# Proteome of wild-type and ZAP-knockout human HFF-1 foreskin fibroblasts, mock-treated or infected with human cytomegalovirus for 48 and 72 hours [1-421 of 1264]

Human foreskin fibroblasts (HFF-1), either unedited or with the ZAP gene (ZC3HAV1) disrupted by CRISPR/Cas9, were mock-treated or infected with human cytomegalovirus (HCMV) at low multiplicity and harvested 48 or 72 hours later for whole-cell proteomics. ZAP is an interferon-stimulated RNA-binding protein that recognises cytosine-rich viral RNA and promotes its degradation. It restricts several RNA viruses and is examined here against a DNA herpesvirus. The knockout cells are a pool of edited cells sorted for a co-expressed fluorescent marker, not a single clone.

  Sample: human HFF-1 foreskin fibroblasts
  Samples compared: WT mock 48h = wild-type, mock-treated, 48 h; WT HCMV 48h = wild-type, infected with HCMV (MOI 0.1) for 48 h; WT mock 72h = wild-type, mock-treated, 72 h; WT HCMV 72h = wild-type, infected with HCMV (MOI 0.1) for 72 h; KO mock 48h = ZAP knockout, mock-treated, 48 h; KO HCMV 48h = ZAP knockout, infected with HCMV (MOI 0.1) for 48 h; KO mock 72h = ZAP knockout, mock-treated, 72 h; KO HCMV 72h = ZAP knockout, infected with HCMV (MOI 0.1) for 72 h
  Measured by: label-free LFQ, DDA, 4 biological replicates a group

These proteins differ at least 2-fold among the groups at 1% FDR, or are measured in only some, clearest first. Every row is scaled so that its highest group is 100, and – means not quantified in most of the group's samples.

gene,WT mock 48h,WT HCMV 48h,WT mock 72h,WT HCMV 72h,KO mock 48h,KO HCMV 48h,KO mock 72h,KO HCMV 72h
MX1,<1,74,<1,60,<1,100,<1,58
IFIT2,<1,100,<1,44,<1,85,<1,28
COL3A1,71,2,100,3,48,<1,61,<1
MKI67,18,100,1,79,13,56,<1,43
COL1A1,85,4,100,4,53,3,71,2
ZC3HAV1,38,100,28,85,<1,42,<1,21
IFIT1,3,100,3,65,2,84,3,60
IFIT3,1,100,2,62,<1,77,<1,41
ISG15,2,87,3,59,3,100,4,70
COL1A2,86,9,100,7,66,7,74,4
OAS3,1,100,1,83,<1,91,2,66
RIGI,2,96,2,49,3,100,3,67
TOP2A,21,95,13,100,16,56,8,58
COL12A1,71,11,100,11,42,11,74,12
ANLN,25,100,3,76,12,62,7,29
PCOLCE,79,12,100,12,48,9,61,7
HLA-B,17,99,19,100,9,54,12,63
TYMP,13,100,16,85,5,61,6,57
TPX2,15,100,4,84,6,42,6,33
GLG1,100,18,97,40,76,9,72,33
SAMHD1,18,83,20,65,13,100,19,72
MX2,3,100,4,59,–,41,2,32
SMTN,25,73,6,71,26,100,6,84
PDCD4,47,12,100,7,60,11,78,10
TPM1,83,36,100,22,61,17,57,11
ARMC9,65,17,88,15,70,14,100,14
PTGIS,48,30,100,29,3,3,7,2
COLEC12,57,10,100,15,23,–,61,3
KIF23,28,100,8,82,27,64,5,46
TPM2,93,39,100,29,77,27,77,18
CEMIP,98,32,94,22,76,19,100,9
PDGFRA,70,12,100,17,32,6,43,6
LMOD1,75,21,87,12,70,25,100,17
DDX60,3,100,4,92,–,63,5,48
PARP14,19,95,30,54,6,100,11,58
CRABP2,69,31,100,34,52,20,68,14
RACGAP1,39,98,14,100,43,85,10,64
DHRS3,43,20,100,17,13,12,33,8
GPC1,82,23,85,22,93,23,100,18
TRHDE,76,20,70,15,86,29,100,23
STAT1,26,93,26,72,25,100,29,75
ALDH1A1,77,33,100,23,50,32,65,22
PNPT1,26,100,29,84,30,97,28,93
WARS1,35,82,40,55,22,100,29,67
DTX3L,18,100,28,92,10,84,18,59
KIF11,19,82,4,100,23,61,–,46
PDGFRB,77,32,100,33,54,22,82,19
HSPB6,68,31,100,19,77,49,81,28
UHRF1,47,79,17,100,29,84,11,78
NMES1,–,46,–,63,–,71,8,100
MXRA5,66,22,100,17,47,20,81,17
TAGLN,86,47,90,26,100,58,90,31
TMEM119,91,32,100,30,52,14,61,12
THBS1,100,38,97,32,92,30,99,25
HELZ2,8,100,11,37,–,70,–,43
SYNPO2,78,30,100,15,55,28,62,15
PLAU,15,100,11,75,13,73,12,72
LGALS3BP,18,100,28,86,12,95,19,81
RRM2,21,100,10,82,17,73,10,55
LIG1,43,77,16,100,37,68,12,62
IRAG1,74,20,68,15,69,27,100,15
IGFBP5,51,11,53,11,73,31,100,22
FHL1,92,39,97,27,81,41,100,31
PARP9,15,100,26,79,17,92,9,78
MARCKS,98,48,100,37,60,25,58,20
PSMB9,31,100,37,76,25,96,30,86
APPL2,89,40,99,28,91,42,100,30
TAP2,23,100,24,79,28,98,31,84
IFI35,24,100,39,52,19,79,18,54
KPNA2,55,100,26,86,36,94,20,75
GJA1,57,13,78,25,73,19,100,21
APOL2,26,99,31,86,26,100,29,84
RIF1,53,95,18,100,26,66,19,58
UBA7,35,100,48,76,21,95,42,71
FBLIM1,100,40,100,27,62,28,64,15
SNX18,91,28,92,28,96,47,100,40
SAMD9L,15,100,16,48,–,63,–,47
ACO1,87,27,94,32,83,38,100,41
LXN,73,28,100,30,50,25,51,19
PALLD,88,37,100,31,66,32,76,27
CDH11,78,43,100,38,51,27,58,26
COL4A2,28,91,25,100,55,96,52,100
RB1,50,92,28,100,46,89,22,82
PODXL,29,94,29,70,24,100,18,57
PPP1R9B,90,25,86,22,94,36,100,23
CD248,100,42,93,43,83,26,99,27
CDK1,59,100,35,73,46,85,21,56
INCENP,17,100,–,75,–,57,–,44
CD81,100,51,88,55,28,15,32,17
MYLK,72,33,94,30,81,39,100,29
KIF4A,46,100,13,72,30,54,13,42
KRT7,69,100,60,86,36,38,33,38
PDE5A,72,19,100,16,55,19,84,16
TNS3,88,44,100,37,58,33,75,31
COL5A1,90,26,100,25,51,23,77,24
L1CAM,26,32,30,39,83,60,100,64
PTK7,71,45,100,40,45,27,58,24
TAP1,28,97,34,96,30,100,35,88
KIFC1,12,100,–,95,–,45,–,41
PTPN13,65,23,100,19,52,20,80,18
RNF213,34,100,39,62,33,85,36,67
AFF4,36,87,28,100,20,85,–,91
DNAJB4,58,34,39,25,100,46,69,31
TDRD7,26,96,28,62,27,100,35,68
IFITM3,41,100,53,77,25,52,32,64
INA,24,57,30,68,58,80,73,100
ITGA4,67,28,100,34,57,30,85,30
ISG20,–,73,–,19,–,100,–,19
C1orf198,94,32,100,31,63,34,78,23
DNMT1,85,100,46,96,56,70,28,54
KRT19,76,100,77,91,39,25,41,26
CBX5,100,62,70,64,39,30,28,26
RAB27B,19,38,19,59,47,100,59,98
TGFB1I1,91,36,100,32,49,31,81,21
CSRP2,94,60,100,41,51,31,50,24
PTGS2,42,85,24,73,36,100,25,89
VASN,79,51,100,46,63,36,73,32
SACS,69,25,79,30,61,38,100,28
SGCD,75,39,100,26,71,36,93,29
LOX,93,54,94,30,90,42,100,29
ADD1,92,59,100,45,70,42,73,33
ADGRE5,39,100,41,90,43,64,23,68
LMCD1,100,37,88,22,45,28,50,15
B2M,30,89,37,93,31,84,37,100
MMP1,14,51,–,49,36,80,28,100
KIF2C,27,99,15,64,36,100,–,47
OCIAD2,19,40,29,74,49,75,52,100
NMI,26,94,48,82,30,100,33,72
UBE2L6,–,63,17,45,9,100,13,47
LUM,95,40,100,36,70,34,98,28
TAPBP,32,81,31,73,38,82,45,100
ZC3H11A,49,100,44,83,37,68,29,56
ADAMTS1,78,29,85,22,94,–,100,22
DDX21,55,85,37,100,51,69,32,83
SDC2,100,23,83,22,43,–,47,–
MYH10,91,56,100,47,62,42,65,36
AQR,68,99,56,100,37,49,19,65
FARP1,91,43,95,35,74,46,100,36
ITGA2,43,84,37,79,75,100,65,89
ITGA11,47,23,73,23,61,40,100,25
DPYSL3,79,51,100,48,61,45,69,38
NNMT,82,47,100,35,50,45,68,31
LAP3,36,90,39,74,41,100,39,80
SULF1,85,50,78,32,63,31,100,25
DST,84,47,71,45,100,58,87,54
DDX10,47,96,30,100,24,46,26,68
PVR,33,55,27,78,44,75,50,100
HSPA9,42,71,46,89,46,77,44,100
ESF1,34,59,22,100,44,62,22,89
WDHD1,49,100,20,96,38,58,–,50
ZCCHC8,70,92,48,100,47,69,29,86
ARHGAP35,83,33,86,26,79,34,100,23
KANK2,93,58,100,46,62,43,66,37
SQSTM1,33,100,31,71,36,90,38,67
HLA-C,15,81,19,100,17,74,21,86
COL5A2,99,49,100,32,89,37,88,30
SEPTIN11,89,56,100,45,81,60,85,47
PCM1,49,100,41,95,31,75,42,86
ANKRD13A,84,38,91,36,85,48,100,39
ATP2B4,91,54,100,47,92,55,99,44
TRIM21,33,91,25,67,24,100,25,52
SERPINB2,47,42,49,33,90,100,76,65
MOXD1,69,38,90,36,75,38,100,38
AHNAK,87,55,100,52,91,52,91,46
FEN1,68,100,57,93,50,69,33,56
NID2,72,48,100,49,40,25,62,30
TK1,31,50,–,57,16,100,–,67
CDC42EP1,73,53,100,38,68,38,59,26
CD99,85,67,100,48,46,32,48,28
CDK2,61,100,38,79,78,98,32,62
ADD3,73,45,100,40,64,35,69,20
DAB2,100,44,90,32,98,34,84,34
FRMD6,100,40,87,30,74,31,89,23
DUSP12,100,39,37,36,–,17,20,21
MYL9,77,28,100,24,56,32,57,18
BICC1,76,25,100,24,51,23,67,–
SLC25A13,40,69,42,92,48,64,49,100
SERPINE1,48,68,32,60,78,100,74,72
PAPSS2,92,53,100,49,89,50,95,38
SORBS3,92,61,100,51,51,42,57,31
KIF22,20,100,–,84,–,66,–,49
CNP,48,100,49,81,41,76,45,68
PDLIM7,98,55,100,40,96,67,98,45
IMPDH1,97,54,100,42,70,44,52,32
MYH9,91,59,100,48,87,59,87,49
TPM4,93,58,100,47,75,44,72,34
PSMB10,31,85,51,88,38,100,53,86
VCL,83,48,100,43,91,52,86,41
SP110,15,62,–,28,–,100,–,49
NQO1,98,53,100,39,85,55,80,40
STING1,95,38,100,68,90,33,88,52
FAM114A1,95,62,100,48,69,48,72,38
ICAM1,37,100,45,90,34,86,48,93
SHROOM3,72,26,58,24,100,31,78,–
TMEM70,30,67,37,100,40,48,25,75
MTHFD2,43,61,39,68,34,75,30,100
CNN2,90,48,100,39,81,47,84,36
YARS2,41,60,46,100,34,61,51,95
FLNA,88,56,100,47,90,62,89,49
HLA-A,44,98,53,100,31,72,38,79
DENND2B,59,24,83,29,71,40,100,32
NUSAP1,17,100,17,50,–,25,–,20
CDKN1A,36,36,33,25,100,39,62,35
TNS1,89,78,100,48,67,50,64,39
RDH10,91,33,82,23,47,23,100,26
CTNNA1,97,66,100,58,72,48,78,42
BAZ1A,40,100,27,86,40,67,37,67
HMGCR,19,22,17,73,25,23,28,100
ANTXR1,83,57,98,53,72,45,100,29
NPC1,30,64,31,73,44,80,52,100
TMEM62,15,100,19,53,–,94,20,85
SQOR,42,85,37,86,47,95,56,100
WNT5A,91,21,100,19,41,36,49,23
FMN2,79,30,77,31,83,44,100,49
SMARCA5,61,100,53,96,45,73,45,73
LRP1,67,42,100,52,72,42,89,49
MASTL,18,100,–,57,–,64,–,49
UACA,95,54,97,47,100,53,91,44
HLA-F,12,100,–,89,–,100,–,70
CTHRC1,100,21,96,22,32,–,48,–
EEF1A2,21,33,22,92,23,44,20,100
IQGAP3,100,45,80,35,86,41,58,28
ACTR1B,54,39,56,29,77,63,88,100
IDH3B,52,80,55,100,40,61,46,85
TNS2,57,–,100,27,60,–,69,45
EIF2AK2,38,97,41,81,39,100,39,86
LMO7,95,61,92,52,100,59,94,47
HMGB2,100,54,91,71,45,39,42,35
FHL3,82,41,100,40,52,37,56,31
PRDX6,92,55,80,41,98,70,100,52
DPYSL2,79,50,100,45,74,52,84,44
FBLN1,70,43,100,35,53,29,74,27
TIMM44,40,49,48,70,46,64,51,100
ST7,33,53,31,64,57,86,54,100
ERBIN,95,54,100,51,87,51,89,40
PDLIM2,89,40,100,34,88,51,93,43
SLC4A2,28,100,27,94,47,82,–,83
THRAP3,79,83,86,100,46,53,48,62
SLC38A2,68,100,32,84,78,77,58,64
ZYX,97,50,100,38,93,54,89,37
TRMT6,59,100,58,92,37,59,33,59
DDX52,36,60,29,68,36,80,50,100
SOAT1,44,100,35,86,34,64,31,75
HSPE1,42,63,49,79,61,79,53,100
PRC1,23,100,–,83,–,49,–,42
SEC11C,34,58,32,98,53,64,35,100
GSDME,64,41,63,38,78,68,100,51
SYNM,26,72,33,100,37,65,45,76
DNAJA1,54,100,51,91,51,70,36,74
MAP1A,79,51,84,41,100,59,90,46
EPS8,100,55,85,45,94,52,85,41
CALD1,80,40,100,33,92,48,93,33
LPP,96,56,100,40,78,59,78,43
FN1,90,51,100,44,62,45,80,39
ARHGAP5,83,43,88,29,87,39,100,33
DDX24,45,81,51,96,45,82,52,100
ENO2,42,87,50,100,34,91,36,89
CALCOCO1,34,97,38,65,44,100,51,67
EPB41L2,91,82,100,71,56,47,62,42
MAP1B,100,52,95,44,87,52,77,42
ENAH,100,59,95,49,75,54,79,44
ACTN1,83,62,95,48,96,76,100,58
TTC39C,55,29,70,27,56,60,100,47
SUGP2,81,49,69,35,100,48,74,34
XAB2,65,92,55,100,31,65,35,76
ILK,96,58,100,51,78,62,80,45
Q6ZSR9,84,48,77,34,100,64,80,53
FNDC3A,54,100,46,77,52,81,42,64
PARP12,32,76,29,56,34,100,–,76
GRPEL1,55,96,46,100,52,74,43,90
HDAC7,76,45,100,48,66,46,72,22
SAMD9,38,100,33,55,29,82,35,60
CKB,61,88,64,100,40,68,35,99
SLC27A4,29,53,29,62,46,71,50,100
RBPMS,99,47,95,37,92,44,100,52
DDAH2,93,37,100,39,81,42,87,38
CENPF,12,100,23,96,–,50,–,29
IFI16,56,100,68,76,43,83,51,68
CMBL,69,37,100,38,66,41,78,38
OCC1,80,52,63,31,100,55,61,33
ME2,50,85,49,100,44,79,50,97
INPP4B,67,29,67,33,70,50,100,49
NXN,90,51,100,44,65,45,83,38
LONP1,59,84,53,100,46,65,45,93
NSDHL,36,63,39,77,53,77,59,100
CISD2,38,84,36,83,51,92,42,100
NUMA1,92,78,100,70,65,49,61,46
PSIP1,70,100,73,89,49,58,40,61
MAGED1,100,78,96,72,80,37,81,46
PHGDH,89,62,100,45,46,47,45,52
BAZ1B,64,100,58,93,41,60,42,66
SELENBP1,68,46,100,44,60,41,77,36
NEK7,81,56,84,46,100,57,82,40
GBP1,48,100,61,77,45,88,45,68
MED23,47,60,35,79,45,60,43,100
CDC20,25,100,–,83,–,60,–,45
AUP1,50,89,41,95,67,86,55,100
SERINC1,47,100,51,87,36,27,22,39
FAM210A,34,61,18,66,18,69,78,100
TRIM25,43,59,46,47,43,100,50,86
RPA1,65,93,59,100,59,71,42,73
NRP1,87,42,100,42,63,43,74,44
NOLC1,84,100,79,83,24,90,72,87
NEMF,92,58,84,39,100,61,84,45
NUCKS1,100,69,99,59,71,34,47,30
TMEM33,48,80,43,78,56,93,50,100
QPRT,38,30,58,34,58,49,100,51
HSPG2,81,51,100,48,57,42,80,40
DHX58,–,100,–,48,–,100,18,81
MDC1,60,93,45,89,57,78,35,100
PNP,34,83,37,78,44,100,43,97
APLP2,46,83,44,100,33,52,41,67
BTN2A1,33,89,37,83,29,65,41,100
PLXNB2,93,52,100,54,88,52,94,49
SUCLA2,57,78,61,100,44,53,41,60
H1-1,100,58,83,28,38,–,–,–
EHD2,76,41,92,34,73,44,100,38
SLC25A5,38,56,47,84,73,87,67,100
MYL6,73,49,80,42,99,68,100,56
CD109,87,57,100,56,81,52,97,46
ANXA11,73,45,100,55,70,47,80,47
PHLDB2,100,85,91,54,99,58,80,39
PFN1,73,51,79,45,100,78,92,63
CFL2,61,36,80,47,100,69,91,64
LYAR,69,92,48,100,47,67,37,95
UGCG,31,45,25,100,44,47,35,90
MCM7,90,91,71,100,61,63,41,71
EPS8L2,41,34,55,43,86,66,100,59
EHBP1,80,49,100,45,55,31,60,25
PDLIM4,100,48,89,39,94,60,100,49
PPP2R5E,73,41,71,39,100,56,98,54
FAP,56,43,77,31,68,61,100,54
CUL7,76,38,95,38,72,46,100,49
RFC3,58,72,43,100,42,60,31,65
DHX30,52,95,46,100,59,94,53,96
SEC24D,91,77,100,54,79,56,73,46
SDC1,70,40,68,43,100,36,86,31
PBX1,97,38,100,31,59,37,64,28
MSH6,76,84,58,100,51,61,42,66
H1-3,100,45,80,–,66,22,48,19
TYMS,71,80,29,100,63,59,16,33
FERMT2,86,62,100,52,67,54,71,48
DCLK2,81,42,100,23,81,–,62,–
OASL,–,60,–,46,–,100,–,84
ERAP2,40,73,55,76,62,100,74,93
NCEH1,45,73,47,63,75,93,68,100
H1-5,93,61,100,51,80,45,71,43
EMC9,25,35,29,75,49,58,48,100
RAP2B,68,35,100,39,54,36,76,39
TJP1,92,87,100,67,66,66,70,49
RMND1,36,49,35,51,60,100,89,95
PBK,57,97,26,67,68,100,40,56
DNM1,88,46,90,47,83,58,100,39
M6PR,40,80,48,100,59,88,65,94
VASP,100,54,95,52,80,51,83,48
HMGB1/HMGB1P1,100,51,87,65,53,44,47,38
KGD4,63,86,65,100,42,49,40,68
COBLL1,64,62,96,45,95,54,100,30
AARS1,88,57,100,48,58,52,59,53
SEC23B,48,65,44,90,44,78,40,100
ADH5,85,55,100,54,68,56,74,48
SYNC,77,50,100,39,70,38,78,33
EHD3,72,48,93,46,91,57,100,43
ALG8,48,65,35,65,90,94,67,100
SKIC3,70,45,82,44,83,57,100,51
PREPL,53,28,57,37,100,–,82,64
CDCA8,30,100,–,96,–,51,–,46
MRPL20,32,38,47,67,92,80,76,100
CLPTM1,52,96,48,100,66,86,56,97
CAP2,88,54,93,46,97,69,100,56
AURKB,20,83,–,100,–,57,–,43
TMEM63A,40,69,50,50,13,19,100,6
FADS2,84,58,100,80,46,31,79,40
POLD1,67,69,43,100,28,73,44,61
MVP,68,60,85,50,94,71,100,57
REEP5,32,54,27,63,46,92,80,100
ATP6V0A2,42,71,32,78,36,84,38,100
MXRA8,91,74,100,70,96,43,92,44
P4HA2,100,75,97,61,78,57,89,47
C1QBP,70,84,71,100,43,68,64,92
ITGA5,61,100,54,86,45,77,46,81
H1-0,38,88,50,100,42,75,49,82
MASP1,73,28,100,27,60,–,96,–
HIP1R,40,98,37,72,52,94,48,100
NT5DC2,86,44,99,50,99,61,100,66
SIDT2,51,32,81,36,84,88,100,33
SUSD2,86,61,100,41,59,52,68,33
MYPN,72,47,53,36,100,69,92,37
TLN1,89,61,100,51,82,57,82,48
RFLNB,100,40,91,31,–,–,73,–
HSPB1,91,54,100,42,96,67,89,52
UGDH,99,74,100,61,82,65,76,49
SV2A,42,58,33,73,23,47,72,100
SLTM,56,80,59,100,39,67,39,77
SUPT6H,58,97,46,100,59,88,51,99
GFM1,50,77,46,91,57,77,55,100
PRPF38B,66,88,76,100,26,40,28,44
RFC4,72,100,42,86,59,85,35,74
OGFR,66,100,62,83,42,71,37,51
SLC8A1,81,58,100,35,42,–,–,29
HTRA2,37,60,38,90,42,58,41,100
DNTTIP2,68,100,57,97,59,71,39,72
CTNNB1,97,66,100,56,80,53,86,50
HK2,60,86,42,74,72,100,68,92
SRFBP1,41,76,–,100,–,69,32,86
GSTM3,52,41,71,55,90,74,100,68
RBBP6,46,82,50,100,35,69,39,71
KCNAB2,49,37,51,47,–,79,100,67
DPY30,56,86,40,62,19,52,64,100
CNN1,100,58,95,44,91,58,74,49
CLIC4,89,61,100,50,86,71,84,51
MTREX,72,90,59,100,57,77,50,94
NFIC,79,57,100,68,61,41,45,44
TACC1,58,100,40,99,40,84,47,84
FSTL1,87,59,74,45,100,40,98,40
RECK,62,42,100,36,68,49,96,35
MYH14,31,25,22,13,100,35,82,46
AGRN,45,83,41,82,63,100,80,96
CIT,47,85,23,100,52,68,34,58
AKAP8L,58,100,52,91,47,73,40,77
PC,53,74,57,100,45,59,53,82

Classic interferon-stimulated proteins, including MX1, MX2, IFIT1, IFIT2, IFIT3, ISG15, OAS3 and RIG-I, are low in mock cells and peak in the infected groups, whereas fibrillar collagens (COL1A1, COL1A2, COL3A1) and PCOLCE fall sharply with infection. Some ZAP signal remains in infected knockout cells, consistent with ZAP being induced in a minority of unedited cells in the pool. Prostacyclin synthase (PTGIS) is much lower in knockout cells whether or not they are infected, so differences of that kind probably reflect the edited cell population rather than infection.